# Tyrosine phosphorylation sites in six human colorectal carcinoma cell lines after a 2-hour vehicle or kinase-inhibitor combination treatment (1 to 204 of 1226)

Six human colorectal carcinoma cell lines (HCT116, LS174T, SW48, DLD1, SW620 and HT29) were treated for 2 hours with vehicle (0.1% DMSO) or with a line-specific low-dose combination of kinase inhibitors. The inhibitors target the MAP kinase cascade and upstream receptor kinases: erlotinib (EGFR), vemurafenib (BRAF), selumetinib (MEK1/2), GDC-0994 (ERK1/2), and regorafenib and vatalanib (multi-kinase, VEGFR-type). Tryptic peptides from the lysates were enriched with an anti-phosphotyrosine antibody and quantified by label-free LC-MS/MS.

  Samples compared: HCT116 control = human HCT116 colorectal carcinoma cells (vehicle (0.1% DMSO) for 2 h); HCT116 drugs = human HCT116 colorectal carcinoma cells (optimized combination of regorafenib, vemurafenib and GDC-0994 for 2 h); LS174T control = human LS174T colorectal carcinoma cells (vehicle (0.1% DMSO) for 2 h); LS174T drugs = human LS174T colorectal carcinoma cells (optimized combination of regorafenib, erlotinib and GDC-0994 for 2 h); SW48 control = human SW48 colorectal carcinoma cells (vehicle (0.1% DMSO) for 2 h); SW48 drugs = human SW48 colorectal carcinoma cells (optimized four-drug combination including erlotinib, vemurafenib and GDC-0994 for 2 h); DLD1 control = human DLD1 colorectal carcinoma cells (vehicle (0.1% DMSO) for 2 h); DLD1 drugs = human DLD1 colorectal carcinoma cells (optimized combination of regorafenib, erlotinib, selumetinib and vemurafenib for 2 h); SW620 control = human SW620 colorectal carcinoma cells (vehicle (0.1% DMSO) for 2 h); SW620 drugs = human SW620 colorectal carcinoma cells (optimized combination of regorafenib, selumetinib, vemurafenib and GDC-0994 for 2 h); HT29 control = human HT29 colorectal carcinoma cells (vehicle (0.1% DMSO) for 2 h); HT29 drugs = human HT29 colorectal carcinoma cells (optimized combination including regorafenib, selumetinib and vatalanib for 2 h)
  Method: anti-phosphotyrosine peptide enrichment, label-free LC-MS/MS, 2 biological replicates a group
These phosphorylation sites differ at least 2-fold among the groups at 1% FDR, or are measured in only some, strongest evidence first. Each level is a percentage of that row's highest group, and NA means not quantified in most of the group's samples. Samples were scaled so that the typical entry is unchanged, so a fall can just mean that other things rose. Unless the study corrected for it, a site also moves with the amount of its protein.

gene	site	accession	HCT116 control	HCT116 drugs	LS174T control	LS174T drugs	SW48 control	SW48 drugs	DLD1 control	DLD1 drugs	SW620 control	SW620 drugs	HT29 control	HT29 drugs
TNS1	Y1508	Q9HBL0	5	9	<1	<1	3	8	<1	1	1	1	61	100
PKP4	Y470	Q99569	6	1	2	1	54	100	5	2	6	2	9	<1
INPP5D	Y865	Q92835	<1	<1	12	9	<1	<1	NA	<1	100	66	12	8
MAPK3	Y204	P27361	31	21	12	14	40	100	10	<1	9	2	64	<1
CLDN2	Y198	P57739	NA	NA	<1	<1	NA	NA	77	100	NA	NA	20	25
EPHA1	Y781	P21709	2	<1	18	12	87	100	10	6	<1	<1	54	12
SRCIN1	Y396	Q9C0H9	9	7	NA	<1	54	100	4	4	6	4	13	7
MAPK1	Y187	P28482	44	37	13	18	44	100	16	<1	15	4	58	1
LCK	Y192	P06239	<1	NA	<1	<1	NA	NA	NA	NA	87	100	<1	NA
TNK2	Y827	Q07912	99	36	1	1	22	9	17	15	100	54	71	74
DSP	Y172	P15924	<1	2	46	100	6	11	22	52	4	6	1	3
TNS3	Y780	Q68CZ2	2	1	5	5	6	5	14	14	95	100	10	14
IRS1	Y612	P35568	<1	<1	2	3	20	24	25	39	3	4	52	100
ERP29	Y66	P30040	NA	NA	100	98	4	4	74	80	1	1	66	73
SNRNP70	Y126	P08621	40	41	70	54	94	100	38	40	38	37	2	2
JAG1	Y1139	P78504	1	1	100	85	18	5	14	8	23	19	6	6
PARD3B	Y1056	Q8TEW8	NA	NA	3	<1	100	86	7	9	<1	<1	NA	NA
STAT5A/STAT5B	Y694	P42229	<1	NA	95	100	4	4	2	1	1	NA	3	5
LMO7	Y185	Q8WWI1	<1	1	2	<1	NA	NA	5	4	100	63	NA	NA
EPHB3	Y792	P54753	1	1	100	73	15	28	5	7	33	25	1	NA
ITGB4	Y1207	P16144	1	1	46	28	26	27	18	23	41	46	80	100
GAB1	Y659	Q13480	2	1	14	2	27	2	24	5	<1	NA	100	73
AHNAK	Y715	Q09666	14	<1	70	58	95	38	72	57	59	22	51	100
CLDN2	Y195	P57739	NA	NA	<1	NA	1	1	67	100	NA	NA	33	38
ANXA1	Y39	P04083	93	82	11	10	85	100	4	4	1	NA	15	13
EPS8	Y485	Q12929	10	12	7	6	<1	<1	8	7	NA	5	14	100
EGFR	Y1172	P00533	2	2	3	3	100	84	3	3	NA	NA	14	15
EPHB2	Y602	P29323	1	2	71	75	11	34	17	32	100	77	NA	NA
DSC2/DSC3	Y821	Q02487	2	2	72	100	16	27	6	12	2	2	7	10
TTYH2	Y494	Q9BSA4	92	61	53	44	89	100	6	4	63	63	3	6
ITGB4	Y1510	P16144	<1	<1	14	12	10	6	13	14	19	17	34	100
SDCBP	Y91	O00560	3	2	29	36	75	100	11	12	12	19	12	12
PKP3	Y114	Q9Y446	1	NA	27	36	6	15	57	100	13	10	10	14
TNK2	Y518	Q07912	100	NA	NA	<1	NA	NA	NA	NA	52	NA	NA	NA
APC2	Y427	O95996	NA	NA	NA	100	NA	NA	<1	NA	NA	NA	NA	NA
PARD3B	Y1000	Q8TEW8	NA	NA	9	11	100	69	11	10	1	<1	NA	NA
IRS2	Y675	Q9Y4H2	4	4	70	100	20	26	<1	2	14	30	11	11
EGFR	Y1138	P00533	4	4	<1	NA	100	80	NA	NA	NA	NA	32	41
SERINC5	Y345	Q86VE9	1	NA	15	11	85	100	22	24	33	41	7	6
SON	Y949	P18583	64	100	18	17	7	7	13	12	2	2	3	3
SYK	Y131	P43405	14	18	<1	NA	15	30	28	24	77	100	56	32
PKP4	Y1168	Q99569	11	6	10	6	71	100	10	8	6	2	17	6
NUDT3	Y131	O95989	48	100	4	6	25	29	5	8	NA	2	6	10
NEDD9	Y345	Q14511	NA	NA	34	36	2	2	88	100	15	13	57	77
EPHB4	S575	P54760	<1	1	<1	NA	NA	100	NA	NA	NA	<1	NA	NA
GRB7	Y107	Q14451	2	2	74	72	6	6	2	2	93	100	2	3
NEDD9	Y92	Q14511	NA	NA	43	40	2	3	42	51	13	11	94	100
EPHB2	Y596	P29323	1	2	68	85	11	21	16	28	100	78	NA	NA
ERRFI1	Y394	Q9UJM3	9	14	NA	NA	100	77	23	NA	<1	<1	67	59
CTNND1	Y241	O60716	8	8	<1	2	NA	NA	55	100	5	10	40	92
RPS17	Y53	P08708	88	100	26	20	<1	NA	NA	40	73	50	NA	1
SHB	Y297	Q15464	36	14	37	27	59	100	46	26	29	7	17	2
CTNND1	Y174	O60716	9	7	<1	<1	NA	NA	36	44	9	8	86	100
TNS1	S463 and/or Y491	Q9HBL0	12	12	<1	<1	13	20	<1	1	<1	3	74	100
SHB	S310	Q15464	36	14	37	27	59	100	46	32	29	7	17	2
PIK3R1	Y679	P27986	100	96	95	94	4	4	7	7	7	11	17	20
LCK	Y505	P06239	NA	NA	<1	NA	NA	NA	NA	NA	28	100	1	<1
FRK	Y497	P42685	8	6	NA	NA	5	6	99	100	59	75	10	12
SGMS2	Y59	Q8NHU3	34	3	99	100	46	46	42	33	11	16	55	39
RIPK2	Y381	O43353	100	1	41	1	11	NA	21	NA	27	NA	7	NA
FASN	Y1047	P49327	99	100	46	45	23	21	22	24	2	20	NA	NA
IRS2	Y542	Q9Y4H2	9	5	72	97	44	55	3	5	64	100	23	20
ADAM9	T761	Q13443	1	15	100	66	13	15	48	42	59	39	74	72
PKP4	Y1156	Q99569	6	3	3	2	67	100	7	4	7	3	13	7
NEDD9	Y317	Q14511	NA	NA	25	24	2	NA	60	100	11	11	74	88
IRS2	Y653	Q9Y4H2	1	NA	70	100	34	45	2	3	26	NA	26	18
SHC1	Y427	P29353	5	3	19	9	51	15	16	5	13	12	100	89
EFNB1	Y317	P98172	1	1	15	13	<1	2	3	3	10	11	33	100
EPHB4	Y581	P54760	3	3	16	16	100	58	8	7	1	1	17	9
FAM83B	Y351	Q5T0W9	6	2	96	100	25	23	12	13	NA	NA	34	34
WASL	Y256	O00401	86	24	4	5	19	10	39	32	65	44	100	86
CDKL5	Y171	O76039	27	17	36	21	5	4	11	6	14	4	100	25
TNS3	Y802	Q68CZ2	2	4	9	6	11	13	16	19	93	100	28	45
SLAMF6	Y309	Q96DU3	NA	NA	4	3	<1	NA	81	100	<1	NA	NA	NA
GAREM1	Y453	Q9H706	15	7	100	12	66	5	31	2	NA	NA	63	53
ROBO1	Y932	Q9Y6N7	NA	NA	14	16	5	2	NA	NA	100	80	1	2
MET	Y1235	P08581	1	2	10	4	<1	1	11	12	3	7	71	100
MAPK1	T185	P28482	48	20	3	3	33	100	2	NA	3	<1	36	NA
IRS1	Y465	P35568	NA	NA	2	2	13	14	12	16	2	3	82	100
USP15	Y274	Q9Y4E8	100	85	12	9	20	22	11	8	14	8	8	5
CLDN2	Y194	P57739	NA	NA	2	2	7	7	83	100	NA	NA	85	49
EPHB2	Y577	P29323	1	<1	63	33	6	18	8	4	63	100	NA	NA
LSR	Y328	Q86X29	26	20	38	NA	26	33	66	100	<1	41	54	NA
LIME1	S201	Q9H400	3	2	2	2	7	7	NA	NA	44	36	38	100
TNS3	Y579	Q68CZ2	5	3	7	7	5	8	12	16	87	100	16	21
IRS1	Y662	P35568	NA	NA	2	5	29	27	33	44	3	5	100	85
LSR	Y407	Q86X29	4	4	20	23	7	5	43	100	8	17	23	44
SASH1/SAMSN1	Y570	O94885	13	8	86	70	56	100	50	33	8	5	7	6
PKP2	Y12	Q99959	4	4	100	88	3	7	38	53	11	13	9	13
FCHSD2	Y659	O94868	65	25	2	NA	19	14	9	7	100	55	27	23
ARHGAP32	Y1557	A7KAX9	5	3	14	13	15	14	31	23	11	6	55	100
PKP2	Y86	Q99959	<1	NA	57	100	13	23	55	84	NA	NA	NA	6
NEDD9	Y166	Q14511	NA	NA	51	48	NA	3	87	91	15	10	96	100
EPHB2	Y584	P29323	1	<1	63	31	5	18	4	8	63	100	NA	NA
IRS2	Y823	Q9Y4H2	2	4	90	100	15	20	2	3	35	61	16	15
TJP1	Y1061	Q07157	3	3	4	4	6	4	64	100	1	2	NA	5
GOLGA3	Y329	Q08378	46	59	100	NA	53	NA	1	NA	85	65	NA	NA
PKP4	Y1132	Q99569	11	5	NA	2	60	100	14	12	NA	NA	19	9
EPHB4	Y774	P54760	6	4	18	14	83	100	15	12	2	NA	25	12
PKP2	Y659	Q99959	3	NA	72	100	19	20	36	45	11	18	6	7
MET	Y1003	P08581	5	6	5	9	2	4	40	53	4	10	32	100
KIAA1217	Y393	Q5T5P2	7	5	11	9	64	100	53	36	5	4	8	5
ITSN2	Y968	Q9NZM3	76	32	19	19	8	6	20	15	100	50	30	46
PARD3	Y1080	Q8TEW0	54	62	22	21	59	100	61	57	5	5	44	44
TJP1	Y1602	Q07157	15	14	8	10	32	21	74	100	7	5	12	11
IRS2	Y742	Q9Y4H2	3	5	84	100	39	8	2	3	21	40	8	24
PALLD	Y1348	Q8WX93	100	67	17	12	7	3	NA	7	4	NA	NA	3
LMO7	Y323	Q8WWI1	5	4	61	60	94	76	35	35	100	69	51	51
HSPA4	Y336	P34932	100	85	9	9	29	36	7	7	6	7	7	8
LYN	Y194	P07948	30	31	100	86	36	38	35	46	50	49	5	6
RIN1	Y36	Q13671	100	86	65	73	42	25	8	4	21	16	22	16
DCBLD2	Y750	Q96PD2	88	100	5	5	12	12	8	9	52	36	56	67
GARS1	Y453	P41250	82	100	12	14	56	78	4	5	3	5	8	8
PARD3	Y719	Q8TEW0	100	57	14	13	22	42	41	44	5	5	36	21
FAM83B	Y343	Q5T0W9	5	4	96	100	36	29	12	12	NA	NA	27	28
PRAG1	Y864	Q86YV5	32	35	37	48	1	58	37	39	79	NA	100	2
EZR/MSN/RDX	Y270	P15311	89	100	3	3	NA	NA	8	9	32	47	8	7
CDH1	Y797	P12830	NA	2	1	2	13	19	41	100	2	3	5	4
EFNB2/EFNB1	Y330	P52799	<1	1	3	3	NA	24	1	2	12	NA	25	100
TNK2	Y859	Q07912	100	28	4	2	37	19	12	16	46	31	47	54
DSP	Y56	P15924	2	3	61	100	9	6	21	35	10	22	4	7
SFN	Y130	P31947	9	12	<1	3	100	50	5	5	3	5	4	5
PTK2	Y5	Q05397	7	10	17	15	6	8	11	13	22	14	78	100
PKP4	Y478	Q99569	6	1	2	1	54	100	5	2	2	<1	2	<1
PALLD	Y1249	Q8WX93	77	100	11	11	8	7	NA	NA	2	4	NA	NA
TNS3	Y601	Q68CZ2	3	3	15	16	9	9	16	21	69	100	18	37
EPHB4	Y987	P54760	NA	NA	<1	<1	64	100	NA	NA	NA	NA	NA	NA
TLN2	Y1665	Q9Y4G6	NA	NA	100	94	4	5	27	32	3	3	NA	NA
LIME1	Y254	Q9H400	4	4	2	3	12	10	NA	NA	35	34	67	100
EGFR	Y1110	P00533	5	6	9	7	100	78	17	11	NA	NA	40	63
DOCK1	Y1811	Q14185	53	100	53	35	3	4	19	23	53	24	24	39
PKP4	Y114	Q99569	15	8	8	5	63	100	18	19	14	10	26	11
HSPA5	Y160	P11021	48	59	6	5	100	39	NA	2	12	11	13	12
IQGAP1	Y1510	P46940	75	69	100	90	NA	6	2	67	52	54	13	51
MAPK7	Y221	Q13164	56	40	33	20	65	100	8	8	14	5	3	5
GSTP1	Y109	P09211	NA	NA	16	17	82	100	16	18	32	40	6	4
PIK3R2	Y464	O00459	100	94	24	23	18	19	38	42	29	28	8	8
PAPSS1	Y30	O43252	82	100	36	38	41	7	21	18	6	6	6	8
BCR	Y177	P11274	NA	NA	16	7	34	100	17	4	12	4	27	11
PIK3R1	Y607	P27986	9	5	41	39	5	9	12	10	17	12	69	100
SEC16A	Y1209	O15027	3	6	19	30	15	24	58	100	6	11	5	5
TNS3	Y855	Q68CZ2	4	4	13	10	9	9	21	20	100	68	14	28
SHANK2	Y917	Q9UPX8	NA	NA	43	42	11	9	13	15	100	53	5	4
PKP2	Y168	Q99959	1	1	68	100	5	2	13	34	13	11	NA	10
SON	Y935	P18583	79	100	23	25	9	12	29	23	6	8	9	6
GPRC5C	Y324	Q9NQ84	4	4	35	23	28	23	8	7	100	84	28	31
DNAJB1	Y176	P25685	18	16	15	17	10	9	13	11	100	37	9	7
PARD3	Y489	Q8TEW0	99	78	23	18	37	42	71	75	7	7	100	57
ANXA1	Y21	P04083	31	29	19	20	95	100	6	NA	4	6	24	26
PTK6	Y447	Q13882	5	3	55	52	6	8	100	74	25	17	57	54
PDHA1/PDHA2	Y301	P08559	76	95	60	100	21	14	50	51	18	30	3	3
LSR	Y535	Q86X29	NA	4	47	34	26	24	82	100	25	24	37	65
DCBLD2	Y715	Q96PD2	77	100	4	4	4	7	8	11	51	39	43	59
MAPK12	Y185	P53778	20	100	2	2	13	4	3	3	7	13	<1	3
IRS2	Y598	Q9Y4H2	8	11	54	37	28	22	2	3	100	52	14	17
SLCO3A1	Y309	Q9UIG8	NA	NA	100	95	2	4	NA	NA	42	31	10	9
PKP4	Y369	Q99569	10	6	5	4	61	100	10	12	11	10	18	13
RBM15	Y336	Q96T37	71	100	12	12	64	5	12	NA	19	17	8	8
DYRK3	Y369	O43781	59	100	50	55	NA	19	NA	NA	77	81	4	3
PLEKHA7	Y656	Q6IQ23	2	2	8	8	98	100	45	60	17	14	11	9
ARHGAP32	Y2023	A7KAX9	9	5	NA	17	20	NA	58	46	58	42	100	69
DCBLD1	Y589	Q8N8Z6	73	100	6	5	10	12	36	50	29	17	8	10
FAM83B	S355 and/or Y358	Q5T0W9	3	NA	100	83	5	8	8	6	NA	NA	10	11
N4BP3	Y83	O15049	9	8	8	7	33	100	5	5	NA	NA	NA	4
MYO10	Y1128	Q9HD67	7	10	16	14	5	10	22	26	100	88	6	9
CAPZB	Y232	P47756	21	5	15	17	11	11	11	10	83	100	9	9
IFNGR1	Y457	P15260	4	7	9	9	9	13	84	100	13	17	59	38
CTNND1	Y904	O60716	13	12	2	2	NA	NA	55	28	14	10	39	100
PLD3	Y7	Q8IV08	18	16	72	67	29	13	19	3	36	70	100	99
AXL	Y866	P30530	13	15	1	NA	NA	NA	NA	NA	61	60	82	100
CNN3	Y261	Q15417	20	23	23	25	10	11	55	39	100	42	3	4
PARD3	Y1244	Q8TEW0	18	11	7	4	49	100	27	28	5	5	12	9
ELP3	Y202	Q9H9T3	100	100	29	17	22	23	NA	11	12	11	5	6
GPRC5A	Y347	Q8NFJ5	10	10	45	48	99	100	20	28	7	6	88	90
PCM1	Y1176	Q15154	58	NA	17	24	31	39	68	100	14	15	7	6
HSPA1B/HSPA1A	Y15	P0DMV9	15	15	2	2	26	100	NA	NA	NA	NA	NA	NA
LSR	Y406	Q86X29	3	5	10	8	4	2	85	100	13	9	18	44
EGFR	Y869	P00533	6	6	20	20	61	10	26	25	NA	NA	65	100
CKAP2	Y599	Q8WWK9	87	100	6	5	6	6	13	11	6	4	14	6
CTNND1	Y280	O60716	48	41	5	NA	NA	NA	55	51	42	32	66	100
VIM	Y38	P08670	NA	NA	NA	NA	NA	4	NA	2	100	83	NA	NA
TJP1	S1196	Q07157	9	9	12	12	21	22	68	100	8	6	10	18
VTA1	Y278	Q9NP79	98	100	8	9	27	33	14	15	22	26	14	11
SEC16A	Y1291	O15027	7	9	29	40	25	38	50	100	4	12	2	4
SAMD5	Y73	Q5TGI4	3	NA	85	82	46	100	NA	NA	NA	NA	NA	NA
EFNB2	Y304	P52799	7	5	31	27	92	100	10	12	75	71	32	32
JUP	Y480	P14923	100	68	36	35	30	23	95	80	9	9	53	39
G3BP2	Y56	Q9UN86	100	100	NA	83	68	3	76	NA	99	NA	NA	NA
PTTG1IP	Y174	P53801	7	7	36	35	27	22	23	26	100	95	28	32
PKP2	Y10	Q99959	5	4	100	71	11	8	40	42	63	48	13	19
ACACA	Y1370	Q13085	46	54	22	19	8	9	26	24	15	13	80	100
SPRY2	Y55	O43597	6	7	92	65	35	17	9	7	100	62	34	38
CLDN1	Y210	O95832	NA	NA	40	36	26	18	4	4	100	93	68	83
SARS2	Y52	Q9NP81	95	100	64	67	65	94	4	9	33	40	NA	19
PKP4	Y372	Q99569	12	5	5	4	56	100	13	12	21	21	17	14
CTNND1	Y248	O60716	9	12	2	NA	NA	NA	30	40	8	10	45	100
MYO1E	Y7	Q12965	47	45	51	3	100	76	NA	4	96	75	NA	2
SLC12A4	Y17	Q9UP95	19	15	9	7	33	39	7	8	100	94	82	51
PTTG1IP	Y165	P53801	6	9	31	26	25	22	13	15	100	99	23	25
ZC3H7B	Y648	Q9UGR2	100	66	2	5	21	24	16	12	18	21	16	NA
NYAP2	Y268	Q9P242	NA	NA	NA	2	NA	NA	100	89	NA	NA	NA	NA
KRT20	Y384	P35900	NA	NA	4	5	NA	NA	NA	NA	NA	NA	100	82
NEDD9	Y214	Q14511	NA	7	36	38	NA	NA	77	100	20	19	94	80
PKP3	Y148	Q9Y446	5	5	27	46	11	NA	50	100	11	15	10	20

The ERK activation-loop sites MAPK3 Y204 and MAPK1 Y187 drop sharply in DLD1, SW620 and HT29, whose combinations include the MEK inhibitor selumetinib. In SW48, treated with a mix that includes an ERK inhibitor and vemurafenib, these sites rise instead, which fits known feedback and paradoxical pathway activation in cells without mutant BRAF. Values come from an antibody enrichment, so they reflect both site occupancy and protein amount, and much of the variation follows cell line, such as LCK Y192 in SW620 and claudin-2 sites in DLD1.